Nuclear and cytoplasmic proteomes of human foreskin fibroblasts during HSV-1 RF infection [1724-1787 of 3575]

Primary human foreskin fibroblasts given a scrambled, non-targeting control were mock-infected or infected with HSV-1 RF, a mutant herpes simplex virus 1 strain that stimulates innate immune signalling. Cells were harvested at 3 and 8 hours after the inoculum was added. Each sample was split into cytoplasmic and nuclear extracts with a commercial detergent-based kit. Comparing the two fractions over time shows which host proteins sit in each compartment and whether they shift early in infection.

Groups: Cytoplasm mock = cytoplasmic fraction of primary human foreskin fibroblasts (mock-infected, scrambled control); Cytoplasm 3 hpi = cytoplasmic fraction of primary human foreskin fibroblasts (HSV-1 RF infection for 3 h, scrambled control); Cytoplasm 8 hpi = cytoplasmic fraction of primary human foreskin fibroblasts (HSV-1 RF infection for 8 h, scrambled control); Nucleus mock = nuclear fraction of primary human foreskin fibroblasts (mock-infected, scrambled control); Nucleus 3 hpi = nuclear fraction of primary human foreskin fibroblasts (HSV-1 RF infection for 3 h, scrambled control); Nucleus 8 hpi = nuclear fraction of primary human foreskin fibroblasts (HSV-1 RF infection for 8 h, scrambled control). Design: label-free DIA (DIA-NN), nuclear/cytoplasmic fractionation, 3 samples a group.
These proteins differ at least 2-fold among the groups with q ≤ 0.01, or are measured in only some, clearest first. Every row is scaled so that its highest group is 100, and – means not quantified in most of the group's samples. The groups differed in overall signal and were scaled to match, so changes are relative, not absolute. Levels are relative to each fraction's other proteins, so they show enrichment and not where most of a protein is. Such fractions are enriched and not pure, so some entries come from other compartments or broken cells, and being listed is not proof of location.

| symbol | name | Cytoplasm mock | Cytoplasm 3 hpi | Cytoplasm 8 hpi | Nucleus mock | Nucleus 3 hpi | Nucleus 8 hpi |
| --- | --- | --- | --- | --- | --- | --- | --- |
| OPLAH | 5-oxoprolinase | 33 | 30 | 29 | 100 | 95 | 96 |
| SMN1 | Survival motor neuron protein | 33 | 29 | 34 | 100 | 93 | 42 |
| TMEM51 | Transmembrane protein 51 | 7 | 5 | – | 39 | 20 | 100 |
| STAT2 | Signal transducer and activator of transcription 2 | 100 | 89 | 61 | 28 | 32 | 26 |
| UBA2 | SUMO-activating enzyme subunit 2 | 95 | 100 | 100 | 13 | – | – |
| SLC9A1 | Sodium/hydrogen exchanger 1 | 26 | 30 | 24 | 91 | 100 | 98 |
| POLR1F | DNA-directed RNA polymerase I subunit RPA43 | – | 24 | – | 90 | 100 | 88 |
| CYB5R3 | NADH-cytochrome b5 reductase 3 | 98 | 93 | 100 | 28 | 28 | 42 |
| RRBP1 | Ribosome-binding protein 1 | 95 | 100 | 90 | 58 | 27 | 69 |
| RFC4 | Replication factor C subunit 4 | 32 | 30 | 35 | 100 | 95 | 35 |
| CYCS | Cytochrome c | 100 | 90 | 91 | – | 22 | 21 |
| FBXO38 | F-box only protein 38 | 10 | 11 | 12 | 100 | 78 | – |
| HDGF | Hepatoma-derived growth factor | 90 | 100 | 89 | 14 | – | 19 |
| OPTN | Optineurin | 98 | 100 | 93 | 28 | 28 | 32 |
| ATP2C1 | Calcium-transporting ATPase type 2C member 1 | 33 | 32 | 31 | 100 | 96 | 73 |
| DCTN1 | Dynactin subunit 1 | 97 | 100 | 96 | 28 | 22 | 29 |
| P3H3 | Prolyl 3-hydroxylase 3 | 97 | 100 | 92 | 29 | 27 | 46 |
| TIMM50 | Mitochondrial import inner membrane translocase subunit TIM50 | 95 | 96 | 100 | 14 | 18 | 20 |
| SLC39A11 | Zinc transporter ZIP11 | 84 | 100 | 96 | 19 | – | – |
| ANP32B | Acidic leucine-rich nuclear phosphoprotein 32 family member B | 93 | 100 | 95 | 14 | – | 10 |
| RPRD1B | Regulation of nuclear pre-mRNA domain-containing protein 1B | 29 | 32 | 35 | 98 | 100 | 30 |
| SLC6A6 | Sodium- and chloride-dependent taurine transporter | 24 | 13 | 15 | 79 | 100 | – |
| LSM12 | Protein LSM12 | 100 | 89 | 97 | 26 | 21 | 48 |
| SCAF8 | SR-related and CTD-associated factor 8 | 22 | 22 | 23 | 100 | 74 | – |
| CSNK1A1 | Casein kinase I isoform alpha | 38 | 30 | 31 | 100 | 93 | 69 |
| EPB41 | Protein 4.1 | 21 | 21 | 23 | 92 | 100 | 75 |
| DPF2 | Zinc finger protein ubi-d4 | – | – | 15 | 100 | 78 | 36 |
| CNRIP1 | CB1 cannabinoid receptor-interacting protein 1 | 94 | 99 | 100 | 19 | – | – |
| LANCL1 | Glutathione S-transferase LANCL1 | 100 | 95 | 98 | 27 | 17 | 35 |
| PPP2R5D | Serine/threonine-protein phosphatase 2A 56 kDa regulatory subunit delta isoform | 100 | 90 | 94 | 20 | 28 | 30 |
| TFRC | Transferrin receptor protein 1 | 99 | 84 | 100 | 40 | 26 | 29 |
| AK3 | GTP:AMP phosphotransferase AK3, mitochondrial | 94 | 95 | 100 | 11 | – | – |
| ARHGEF1 | Rho guanine nucleotide exchange factor 1 | 88 | 97 | 100 | 19 | 21 | 15 |
| ARRB1 | Beta-arrestin-1 | 93 | 98 | 100 | 16 | 26 | – |
| GALNT4 | Polypeptide N-acetylgalactosaminyltransferase 4 | – | – | 14 | 100 | 84 | 78 |
| EIF4B | Eukaryotic translation initiation factor 4B | 80 | 100 | 84 | 31 | 19 | 32 |
| STRAP | Serine-threonine kinase receptor-associated protein | 94 | 100 | 95 | 39 | 29 | 23 |
| HSPD1 | 60 kDa heat shock protein, mitochondrial | 94 | 100 | 96 | 33 | 25 | 42 |
| PHPT1 | 14 kDa phosphohistidine phosphatase | 80 | 82 | 100 | 9 | 9 | – |
| RHOJ | Rho-related GTP-binding protein RhoJ | 12 | – | 11 | 88 | 100 | 34 |
| PACSIN3 | Protein kinase C and casein kinase substrate in neurons protein 3 | 29 | 36 | 34 | 89 | 100 | 87 |
| NAPG | Gamma-soluble NSF attachment protein | 100 | 99 | 90 | 38 | 34 | 25 |
| PSMD12 | 26S proteasome non-ATPase regulatory subunit 12 | 33 | 35 | 40 | 99 | 100 | 49 |
| FAT1 | Protocadherin Fat 1 | 25 | 23 | 32 | 100 | 80 | 62 |
| BAZ1A | Bromodomain adjacent to zinc finger domain protein 1A | 25 | 27 | 30 | 93 | 100 | 69 |
| SPTBN2/SPTBN1 | Spectrin beta chain, non-erythrocytic 2 | 32 | 30 | 27 | 80 | 81 | 100 |
| MYO5C/MYO5A | Unconventional myosin-Vc | 30 | 30 | 30 | 98 | 76 | 100 |
| NECAP2 | Adaptin ear-binding coat-associated protein 2 | 100 | 95 | 98 | 29 | 30 | 43 |
| PKP4 | Plakophilin-4 | 24 | 18 | 22 | 94 | 100 | 31 |
| DYSF/MYOF | Dysferlin | 28 | 40 | 38 | 94 | 100 | 75 |
| SRRM1 | Serine/arginine repetitive matrix protein 1 | 26 | 35 | 39 | 100 | 72 | 29 |
| DNAJC3 | DnaJ homolog subfamily C member 3 | 95 | 99 | 100 | – | 16 | 20 |
| CBFB | Core-binding factor subunit beta | 98 | 100 | 98 | 21 | – | 27 |
| CNOT2 | CCR4-NOT transcription complex subunit 2 | 94 | 100 | 84 | 11 | – | 20 |
| ACTR1B/ACTR1A | Beta-centractin | 100 | 87 | 92 | 30 | 27 | 38 |
| NKAP | NF-kappa-B-activating protein | 12 | 16 | 17 | 100 | 61 | 52 |
| HSPBP1 | Hsp70-binding protein 1 | 100 | 95 | 94 | 24 | 33 | 32 |
| AHDC1 | Transcription factor Gibbin | 15 | – | – | 100 | 92 | 32 |
| IVD | Isovaleryl-CoA dehydrogenase, mitochondrial | 100 | 81 | 90 | 8 | – | – |
| ENDOG | Endonuclease G, mitochondrial | 100 | 76 | 99 | 24 | 22 | 24 |
| QARS1 | Glutamine--tRNA ligase | 93 | 100 | 97 | 40 | 30 | 35 |
| CHD1 | Chromodomain-helicase-DNA-binding protein 1 | 46 | – | 20 | 100 | 92 | 36 |
| PCID2 | PCI domain-containing protein 2 | 32 | 30 | 35 | 82 | 93 | 100 |
| ZMAT2 | Zinc finger matrin-type protein 2 | – | 12 | – | 91 | 100 | 30 |